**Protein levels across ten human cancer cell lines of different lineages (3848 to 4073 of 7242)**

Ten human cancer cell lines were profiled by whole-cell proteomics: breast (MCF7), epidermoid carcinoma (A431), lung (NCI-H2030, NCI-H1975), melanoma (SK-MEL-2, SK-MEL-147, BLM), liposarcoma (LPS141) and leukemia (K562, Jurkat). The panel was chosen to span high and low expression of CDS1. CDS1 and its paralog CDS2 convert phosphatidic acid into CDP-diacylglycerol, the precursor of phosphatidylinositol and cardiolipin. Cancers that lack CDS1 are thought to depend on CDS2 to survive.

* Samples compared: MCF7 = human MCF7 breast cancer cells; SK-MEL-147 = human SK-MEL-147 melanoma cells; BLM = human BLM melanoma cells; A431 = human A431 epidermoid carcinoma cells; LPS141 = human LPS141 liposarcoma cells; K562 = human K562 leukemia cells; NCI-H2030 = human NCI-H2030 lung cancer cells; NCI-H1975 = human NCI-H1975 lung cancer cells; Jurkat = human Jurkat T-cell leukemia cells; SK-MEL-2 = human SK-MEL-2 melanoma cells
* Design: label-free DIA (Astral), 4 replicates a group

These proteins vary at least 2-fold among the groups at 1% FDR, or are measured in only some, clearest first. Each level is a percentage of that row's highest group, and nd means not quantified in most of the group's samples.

Gene	Protein name	MCF7	SK-MEL-147	BLM	A431	LPS141	K562	NCI-H2030	NCI-H1975	Jurkat	SK-MEL-2
NDUFS5	NADH dehydrogenase [ubiquinone] iron-sulfur protein 5	87	68	80	61	35	81	91	84	37	100
PUS7L	Pseudouridylate synthase PUS7L	27	100	34	47	31	73	21	31	49	40
MUC1	Mucin-1	75	nd	nd	17	nd	22	31	100	nd	nd
ALG13	UDP-N-acetylglucosamine transferase subunit ALG13	100	28	35	59	38	39	62	71	43	47
UBR2	E3 ubiquitin-protein ligase UBR2	55	51	36	100	47	54	32	36	51	50
EIF4EBP1	Eukaryotic translation initiation factor 4E-binding protein 1	42	86	29	23	31	100	22	42	nd	38
DERPC	Decreased expression in renal and prostate cancer protein	37	43	55	64	39	100	34	38	99	25
ZNF654	Zinc finger protein 654	53	87	39	17	66	nd	25	62	82	100
SYMPK	Symplekin	54	68	44	65	57	66	100	42	81	93
CA12	Carbonic anhydrase 12	100	16	nd	nd	36	nd	nd	46	nd	nd
TIMM17B	Mitochondrial import inner membrane translocase subunit Tim17-B	100	35	43	40	34	76	44	75	82	72
GTPBP4	GTP-binding protein 4	62	90	88	62	77	58	100	41	68	81
BCL2L13	Bcl-2-like protein 13	33	36	38	60	43	100	95	94	40	87
EYA3	Protein phosphatase EYA3	34	43	71	100	66	73	46	45	54	91
PCCB	Propionyl-CoA carboxylase beta chain, mitochondrial	81	34	64	100	59	89	55	79	51	46
AKR7A2	Aflatoxin B1 aldehyde reductase member 2	100	44	62	97	85	92	73	56	77	97
NUFIP2	FMR1-interacting protein NUFIP2	62	49	55	100	100	74	56	91	69	71
COMMD9	COMM domain-containing protein 9	56	79	100	54	57	33	40	85	33	51
RRP8	Ribosomal RNA-processing protein 8	24	93	71	51	14	88	48	32	38	100
LSG1	Large subunit GTPase 1 homolog	74	68	76	96	59	57	42	64	71	100
ITPRID2	Protein ITPRID2	62	87	61	55	67	41	49	74	33	100
ABITRAM	Protein Abitram	32	70	55	45	78	100	72	41	66	42
RNF169	E3 ubiquitin-protein ligase RNF169	53	66	100	54	37	60	37	48	94	42
CYBRD1	Plasma membrane ascorbate-dependent reductase CYBRD1	nd	65	75	64	50	55	nd	nd	23	100
FIBP	Acidic fibroblast growth factor intracellular-binding protein	85	100	94	50	86	37	72	54	82	68
DIS3L2	DIS3-like exonuclease 2	42	93	58	37	66	31	61	32	47	100
CLASP1	CLIP-associating protein 1	53	100	84	48	81	68	69	51	52	78
GALNT1	Polypeptide N-acetylgalactosaminyltransferase 1	48	97	58	73	52	62	28	82	63	100
UGGT2	UDP-glucose:glycoprotein glucosyltransferase 2	24	29	34	48	100	24	26	31	nd	36
SNX27	Sorting nexin-27	100	84	72	72	50	33	74	99	64	69
PGRMC2	Membrane-associated progesterone receptor component 2	74	57	80	49	80	87	40	100	49	89
BSPRY	B box and SPRY domain-containing protein	100	nd	nd	47	nd	nd	nd	nd	18	nd
NIP7	60S ribosome subunit biogenesis protein NIP7 homolog	54	92	83	64	100	42	79	58	85	84
OSGEPL1	tRNA N6-adenosine threonylcarbamoyltransferase, mitochondrial	26	62	52	44	52	23	45	39	34	100
AP3D1	AP-3 complex subunit delta-1	80	89	60	78	88	49	100	100	49	85
GET4	Golgi to ER traffic protein 4 homolog	100	29	41	47	40	34	37	40	41	51
PPP1R9B	Neurabin-2	100	56	70	55	64	77	56	50	42	38
EBAG9	Receptor-binding cancer antigen expressed on SiSo cells	100	36	27	62	66	98	75	25	71	35
NOL8	Nucleolar protein 8	53	90	90	49	56	89	57	76	100	63
ASB6	Ankyrin repeat and SOCS box protein 6	48	72	74	42	43	29	92	51	80	100
GPBP1L1	Vasculin-like protein 1	31	68	60	48	61	100	23	49	53	47
ARFGEF1	Brefeldin A-inhibited guanine nucleotide-exchange protein 1	100	52	37	61	92	43	66	48	61	61
XRN2	5'-3' exoribonuclease 2	76	100	65	72	67	55	48	79	81	78
ANP32B	Acidic leucine-rich nuclear phosphoprotein 32 family member B	80	64	62	45	41	100	55	72	77	56
KIF2A	Kinesin-like protein KIF2A	56	89	58	62	61	96	68	44	100	88
MACO1	Macoilin	97	52	63	66	54	100	39	65	46	67
RBM33	RNA-binding protein 33	65	55	57	47	43	92	49	50	100	74
UBE2C	Ubiquitin-conjugating enzyme E2 C	16	46	36	23	29	nd	100	35	nd	15
FUBP1	Far upstream element-binding protein 1	81	85	74	59	60	75	40	33	100	48
SMAP1	Stromal membrane-associated protein 1	80	35	74	100	71	38	75	42	nd	53
MTX1	Metaxin-1	64	40	62	75	45	100	64	72	68	59
KLHL7	Kelch-like protein 7	58	25	39	79	54	56	43	100	93	63
RAB11B/RAB11A	Ras-related protein Rab-11B	81	54	42	66	61	54	100	65	62	78
SMG6	Telomerase-binding protein EST1A	75	56	73	34	76	45	63	100	83	36
RFC5	Replication factor C subunit 5	38	50	63	81	56	71	68	77	100	77
LARP7	La-related protein 7	64	48	57	46	63	100	47	70	76	66
RAPH1	Ras-associated and pleckstrin homology domains-containing protein 1	60	88	100	18	54	nd	34	56	nd	60
TXNL1	Thioredoxin-like protein 1	49	74	100	71	31	62	86	81	82	89
SLC20A2	Sodium-dependent phosphate transporter 2	24	nd	21	100	23	22	nd	nd	15	30
MAFG	Transcription factor MafG	20	52	38	36	70	100	79	21	69	44
NUDT14	Uridine diphosphate glucose pyrophosphatase NUDT14	100	nd	nd	19	38	nd	84	nd	nd	33
APPBP2	Amyloid protein-binding protein 2	100	17	19	22	22	nd	24	20	19	19
RFFL	E3 ubiquitin-protein ligase rififylin	24	37	22	43	31	26	100	31	nd	14
AVL9	Late secretory pathway protein AVL9 homolog	100	44	58	62	47	77	44	45	54	51
KLHL42	Kelch-like protein 42	35	74	100	19	42	20	41	29	28	30
CDC37	Hsp90 co-chaperone Cdc37	57	86	42	60	70	64	76	100	70	97
KRAS	GTPase KRas	62	50	49	33	82	54	100	51	95	72
CCND3	G1/S-specific cyclin-D3	100	31	19	25	15	23	15	28	31	25
EDEM1	ER degradation-enhancing alpha-mannosidase-like protein 1	18	25	21	26	42	29	27	nd	100	36
METTL5	rRNA N(6)-adenosine-methyltransferase METTL5	33	89	82	67	59	77	60	34	100	64
FAM50B	Protein FAM50B	21	23	nd	nd	nd	nd	100	45	nd	43
RTRAF	RNA transcription, translation and transport factor protein	80	85	77	57	83	48	100	79	84	60
AMPD3	AMP deaminase 3	nd	29	23	48	20	81	nd	nd	100	nd
ATRAID	All-trans retinoic acid-induced differentiation factor	62	36	26	55	33	11	100	30	22	51
ACAA1	3-ketoacyl-CoA thiolase, peroxisomal	100	28	37	40	67	66	56	86	69	67
KTI12	Protein KTI12 homolog	33	91	74	56	61	100	54	48	71	54
SSB	Lupus La protein	44	43	46	56	34	100	55	44	45	40
VPS35	Vacuolar protein sorting-associated protein 35	63	73	92	78	50	59	98	100	60	73
CDYL	Chromodomain Y-like protein	100	94	62	87	90	95	32	96	66	69
SPEN	Msx2-interacting protein	50	59	68	45	60	83	42	48	100	61
BET1L	BET1-like protein	42	100	69	42	34	44	37	53	61	52
AGTPBP1	Cytosolic carboxypeptidase 1	32	99	68	40	70	31	41	100	96	94
ZC3HAV1	Zinc finger CCCH-type antiviral protein 1	44	50	48	79	46	78	70	100	61	49
STRN4	Striatin-4	97	100	78	66	92	45	94	51	49	84
STK25	Serine/threonine-protein kinase 25	100	82	75	51	39	40	28	71	34	53
GINS4	DNA replication complex GINS protein SLD5	37	57	84	86	55	61	53	69	100	50
GOLPH3L	Golgi phosphoprotein 3-like	100	nd	24	80	53	47	37	89	67	32
PRKAB1	5'-AMP-activated protein kinase subunit beta-1	93	66	61	40	44	100	74	26	59	58
PWP1	Periodic tryptophan protein 1 homolog	43	39	100	45	43	44	43	49	59	50
KPNA1	Importin subunit alpha-5	80	65	91	94	72	46	56	100	57	59
PKN1	Serine/threonine-protein kinase N1	65	47	19	52	25	73	41	25	100	31
COL7A1	Collagen alpha-1(VII) chain	nd	36	nd	nd	100	nd	nd	21	nd	nd
POMGNT1	Protein O-linked-mannose beta-1,2-N-acetylglucosaminyltransferase 1	61	69	48	27	100	29	82	40	37	96
C3orf38	Uncharacterized protein C3orf38	100	81	61	24	69	64	31	78	53	58
TDRD3	Tudor domain-containing protein 3	46	88	78	41	49	69	81	47	100	57
UFL1	E3 UFM1-protein ligase 1	100	36	43	65	73	85	58	71	81	69
VPS4A	Vacuolar protein sorting-associated protein 4A	59	100	71	35	41	61	78	62	65	60
DDX6	Probable ATP-dependent RNA helicase DDX6	100	62	64	54	57	80	48	66	68	44
CHMP2A	Charged multivesicular body protein 2a	71	100	45	63	46	66	85	57	44	96
UNG	Uracil-DNA glycosylase	94	79	86	73	60	26	82	58	100	66
POLG2	DNA polymerase subunit gamma-2	100	38	34	34	28	92	28	32	37	56
JADE2	E3 ubiquitin-protein ligase Jade-2	63	28	45	100	63	34	57	24	38	95
CDK9	Cyclin-dependent kinase 9	79	100	59	73	56	80	62	39	87	82
SEC63	Translocation protein SEC63 homolog	67	39	59	94	57	100	70	65	48	72
GALNT7	N-acetylgalactosaminyltransferase 7	64	60	47	61	54	38	43	100	54	37
ERAP1	Endoplasmic reticulum aminopeptidase 1	nd	24	14	nd	37	55	42	nd	100	91
CTR9	RNA polymerase-associated protein CTR9 homolog	47	100	71	70	83	61	54	54	89	75
VRK3	Serine/threonine-protein kinase VRK3	28	19	38	35	16	80	44	24	100	34
RTN4IP1	NAD(P)H oxidoreductase RTN4IP1, mitochondrial	51	24	52	79	53	100	62	48	49	55
BTBD2	BTB/POZ domain-containing protein 2	70	66	11	100	44	nd	46	91	53	30
TYW5	tRNA wybutosine-synthesizing protein 5	100	62	90	46	52	21	51	41	44	73
PSME3	Proteasome activator complex subunit 3	47	73	66	100	55	63	50	59	63	85
SNX5	Sorting nexin-5	82	71	66	85	93	54	37	35	75	100
TRAPPC11	Trafficking protein particle complex subunit 11	48	51	53	65	67	94	39	63	100	83
PTCD1	Pentatricopeptide repeat-containing protein 1, mitochondrial	70	43	63	52	32	100	53	74	47	73
BAZ1B	Tyrosine-protein kinase BAZ1B	61	62	49	57	47	100	68	63	97	68
UBIAD1	UbiA prenyltransferase domain-containing protein 1	37	70	100	35	70	29	52	39	47	69
APIP	Methylthioribulose-1-phosphate dehydratase	34	35	94	45	53	100	31	68	74	59
RAB29	Ras-related protein Rab-7L1	55	61	47	100	58	34	26	41	92	86
EIF2A	Eukaryotic translation initiation factor 2A	50	96	88	100	64	54	65	72	55	79
TONSL	Tonsoku-like protein	39	50	74	56	54	77	65	40	88	100
PACS2	Phosphofurin acidic cluster sorting protein 2	100	32	17	24	23	nd	30	20	23	40
MRM3	rRNA methyltransferase 3, mitochondrial	80	49	94	33	36	48	50	100	72	51
DDX54	ATP-dependent RNA helicase DDX54	89	76	100	89	70	70	68	47	85	99
QPCTL	Glutaminyl-peptide cyclotransferase-like protein	48	38	45	60	29	60	70	63	28	100
STXBP2	Syntaxin-binding protein 2	58	nd	nd	72	nd	100	52	59	50	43
EHMT1	Histone-lysine N-methyltransferase EHMT1	100	98	54	38	59	68	45	65	45	47
NHEJ1	Non-homologous end-joining factor 1	30	38	60	22	37	49	83	77	27	100
RPA2	Replication protein A 32 kDa subunit	54	48	72	53	57	72	67	51	100	80
EVI5	Ecotropic viral integration site 5 protein homolog	nd	24	32	100	33	37	27	46	nd	43
NQO1	NAD(P)H dehydrogenase [quinone] 1	nd	nd	nd	23	nd	nd	100	10	nd	nd
AATF	Protein AATF	43	83	69	60	78	100	88	56	85	79
CD2BP2	CD2 antigen cytoplasmic tail-binding protein 2	100	96	72	45	74	55	88	47	73	79
SETD3	Actin-histidine N-methyltransferase	100	73	54	39	62	31	70	49	74	46
FCHO1	F-BAR domain only protein 1	nd	nd	nd	nd	nd	100	24	nd	48	22
SEPHS2	Selenide, water dikinase 2	100	27	24	51	40	83	73	40	31	55
DDHD1	Phospholipase DDHD1	88	32	27	37	41	26	100	71	58	47
TRMT10C	tRNA methyltransferase 10 homolog C	59	88	65	73	49	73	52	96	62	100
GOPC	Golgi-associated PDZ and coiled-coil motif-containing protein	78	64	54	73	100	41	77	52	53	76
IRF2BP1	Interferon regulatory factor 2-binding protein 1	82	100	93	46	51	76	95	69	88	75
ANAPC7	Anaphase-promoting complex subunit 7	48	44	64	85	61	100	55	37	73	80
SINHCAF	SIN3-HDAC complex-associated factor	26	100	58	45	57	55	87	31	66	62
MSTO1	Protein misato homolog 1	23	60	100	49	49	31	64	70	64	34
PARG	Poly(ADP-ribose) glycohydrolase	72	75	66	55	64	90	34	61	100	58
POGLUT1	Protein O-glucosyltransferase 1	62	83	51	59	68	39	30	46	100	91
ST13P5/ST13	Putative protein FAM10A5	26	49	27	48	46	49	46	39	41	100
HPF1	Histone PARylation factor 1	26	46	45	34	55	45	26	43	100	69
TRIM3	Tripartite motif-containing protein 3	68	100	86	29	31	nd	35	56	15	90
DOCK1	Dedicator of cytokinesis protein 1	45	82	70	63	100	nd	37	56	nd	47
KCNN4	Intermediate conductance calcium-activated potassium channel protein 4	nd	87	28	100	17	nd	20	nd	nd	nd
CD55	Complement decay-accelerating factor	76	52	52	59	72	100	35	70	nd	56
VPS25	Vacuolar protein-sorting-associated protein 25	76	52	48	46	63	86	100	38	84	58
COQ6	Ubiquinone biosynthesis monooxygenase COQ6, mitochondrial	100	27	35	76	42	42	39	41	31	66
PPT1	Palmitoyl-protein thioesterase 1	86	39	66	67	64	85	100	34	72	97
FNBP4	Formin-binding protein 4	61	65	100	49	46	68	45	70	89	41
MYO10	Unconventional myosin-X	nd	nd	18	41	100	nd	nd	43	nd	37
COQ8B	Atypical kinase COQ8B, mitochondrial	100	99	76	79	56	42	87	19	68	99
PEG10	Retrotransposon-derived protein PEG10	nd	25	31	10	33	nd	nd	100	nd	15
CD74	HLA class II histocompatibility antigen gamma chain	nd	100	nd	19	nd	nd	nd	nd	nd	27
ACD	Adrenocortical dysplasia protein homolog	30	41	47	38	34	25	100	48	57	44
PDRG1	p53 and DNA damage-regulated protein 1	24	75	100	50	71	96	86	47	81	70
FARP2	FERM, ARHGEF and pleckstrin domain-containing protein 2	77	37	53	56	39	33	32	78	31	100
TBC1D22A	TBC1 domain family member 22A	36	53	36	100	41	25	51	63	60	38
SIRT1	NAD-dependent protein deacetylase sirtuin-1	80	89	87	48	91	100	90	73	87	42
POLG	DNA polymerase subunit gamma-1	100	45	38	48	57	83	28	57	86	69
XIAP	E3 ubiquitin-protein ligase XIAP	71	52	39	74	60	61	58	100	34	81
RPS26	Small ribosomal subunit protein eS26	42	57	45	100	61	83	65	89	62	50
ELL	RNA polymerase II elongation factor ELL	42	88	87	57	85	100	90	62	90	74
ANTXR2	Anthrax toxin receptor 2	nd	39	39	nd	40	100	nd	35	29	nd
MOGS	Mannosyl-oligosaccharide glucosidase	80	47	41	100	42	48	82	48	42	61
SLC25A22	Mitochondrial glutamate carrier 1	45	65	100	70	33	76	41	59	42	68
PSMC1	26S proteasome regulatory subunit 4	55	77	77	100	73	54	70	59	56	47
FSD1	Fibronectin type III and SPRY domain-containing protein 1	31	100	nd	nd	32	nd	39	nd	34	36
SERINC5	Serine incorporator 5	73	nd	nd	36	22	nd	nd	nd	100	25
NT5C	5'(3')-deoxyribonucleotidase, cytosolic type	72	52	38	60	59	100	47	20	46	84
CPA4	Carboxypeptidase A4	nd	68	25	nd	53	nd	13	100	nd	nd
STK38L	Serine/threonine-protein kinase 38-like	33	67	38	30	33	30	30	40	73	100
SPC25	Kinetochore protein Spc25	32	39	52	72	59	100	63	50	33	32
MANBA	Beta-mannosidase	100	22	46	64	40	23	35	30	44	46
PLCB1	1-phosphatidylinositol 4,5-bisphosphate phosphodiesterase beta-1	100	14	nd	nd	66	nd	nd	nd	nd	12
ZNF609	Zinc finger protein 609	56	45	40	41	58	100	46	34	32	44
EIF5	Eukaryotic translation initiation factor 5	64	61	79	58	56	58	100	52	56	49
PIK3CB	Phosphatidylinositol 4,5-bisphosphate 3-kinase catalytic subunit beta isoform	98	53	29	79	46	85	84	100	40	68
SARG	Specifically androgen-regulated gene protein	nd	nd	nd	100	nd	19	nd	nd	nd	nd
PHRF1	PHD and RING finger domain-containing protein 1	37	100	100	64	50	65	37	50	65	67
MTMR3	Phosphatidylinositol-3,5-bisphosphate 3-phosphatase MTMR3	55	57	29	46	48	38	48	100	55	26
UBP1	Upstream-binding protein 1	39	74	58	46	60	83	36	100	27	53
ZSWIM8	Zinc finger SWIM domain-containing protein 8	62	98	100	33	50	42	87	71	36	80
HSP90AB1	Heat shock protein HSP 90-beta	36	31	26	100	46	43	42	26	48	36
HSPA12A	Heat shock 70 kDa protein 12A	26	65	43	nd	83	nd	89	45	nd	100
RPUSD2	Pseudouridylate synthase RPUSD2	29	58	53	78	82	100	60	46	79	50
BNIP1	Vesicle transport protein SEC20	81	74	59	45	55	66	83	43	82	100
DOK2	Docking protein 2	nd	nd	nd	nd	nd	11	nd	nd	100	nd
KIN	DNA/RNA-binding protein KIN17	59	90	100	65	67	47	81	45	82	85
BMI1	Polycomb complex protein BMI-1	75	100	62	49	85	59	17	70	69	62
RMC1	Regulator of MON1-CCZ1 complex	63	49	75	55	39	92	40	56	100	73
C11orf68	UPF0696 protein C11orf68	44	63	100	57	53	55	55	60	31	42
PCID2	PCI domain-containing protein 2	46	76	70	82	60	46	55	44	100	51
KPNA6	Importin subunit alpha-7	92	60	99	90	100	73	66	71	35	69
MTMR9	Myotubularin-related protein 9	47	88	59	42	100	46	55	65	49	34
FANCD2	Fanconi anemia group D2 protein	74	43	61	46	87	67	96	60	100	82
TBC1D17	TBC1 domain family member 17	79	78	77	69	85	39	96	38	61	100
NAA30	N-alpha-acetyltransferase 30	74	62	75	36	63	41	76	100	66	49
TSEN54	tRNA-splicing endonuclease subunit Sen54	93	35	57	52	48	59	31	41	100	52
ATG7	Ubiquitin-like modifier-activating enzyme ATG7	71	44	100	48	74	44	52	94	42	46
ARPP19	cAMP-regulated phosphoprotein 19	100	80	46	58	64	45	39	17	78	25
TMPPE	Transmembrane protein with metallophosphoesterase domain	33	68	52	22	54	100	60	42	46	45
HAUS3	HAUS augmin-like complex subunit 3	49	57	50	47	51	75	37	41	100	64
PPP1R13B	Apoptosis-stimulating of p53 protein 1	100	26	24	31	31	nd	42	33	27	18
MTHFD2	Bifunctional methylenetetrahydrofolate dehydrogenase/cyclohydrolase, mitochondrial	54	86	54	59	75	86	92	45	100	66
TUT1	Speckle targeted PIP5K1A-regulated poly(A) polymerase	37	100	41	64	98	67	41	53	65	61
UTP6	U3 small nucleolar RNA-associated protein 6 homolog	46	83	86	77	81	100	97	78	78	85
P3H3	Prolyl 3-hydroxylase 3	nd	72	54	nd	100	nd	37	26	nd	nd
CUEDC1	CUE domain-containing protein 1	100	23	49	49	85	nd	42	nd	nd	44
MAP3K6	Mitogen-activated protein kinase kinase kinase 6	43	38	47	61	100	23	70	92	nd	72
METTL2A/METTL2B	tRNA N(3)-cytidine methyltransferase METTL2A	100	49	64	80	47	74	22	35	62	63
NDUFAB1	Acyl carrier protein, mitochondrial	100	53	49	40	26	74	79	36	29	57
TUBGCP2	Gamma-tubulin complex component 2	71	90	62	69	85	45	95	100	59	60
C1orf122	Uncharacterized protein C1orf122	38	24	24	100	37	37	43	30	38	53
AKAP1	A-kinase anchor protein 1, mitochondrial	100	40	50	71	34	46	41	46	35	37
AMPH	Amphiphysin	10	16	nd	nd	100	nd	nd	nd	nd	18
PPP6C	Serine/threonine-protein phosphatase 6 catalytic subunit	64	64	80	46	75	45	45	100	86	67
SLC25A21	Mitochondrial 2-oxodicarboxylate carrier	17	nd	nd	nd	14	100	39	nd	nd	nd
WDSUB1	WD repeat, SAM and U-box domain-containing protein 1	36	75	79	76	34	79	95	36	81	100
KIF3B	Kinesin-like protein KIF3B	51	44	100	83	48	30	94	85	29	50
SMIM7	Small integral membrane protein 7	94	34	46	100	80	41	34	41	49	48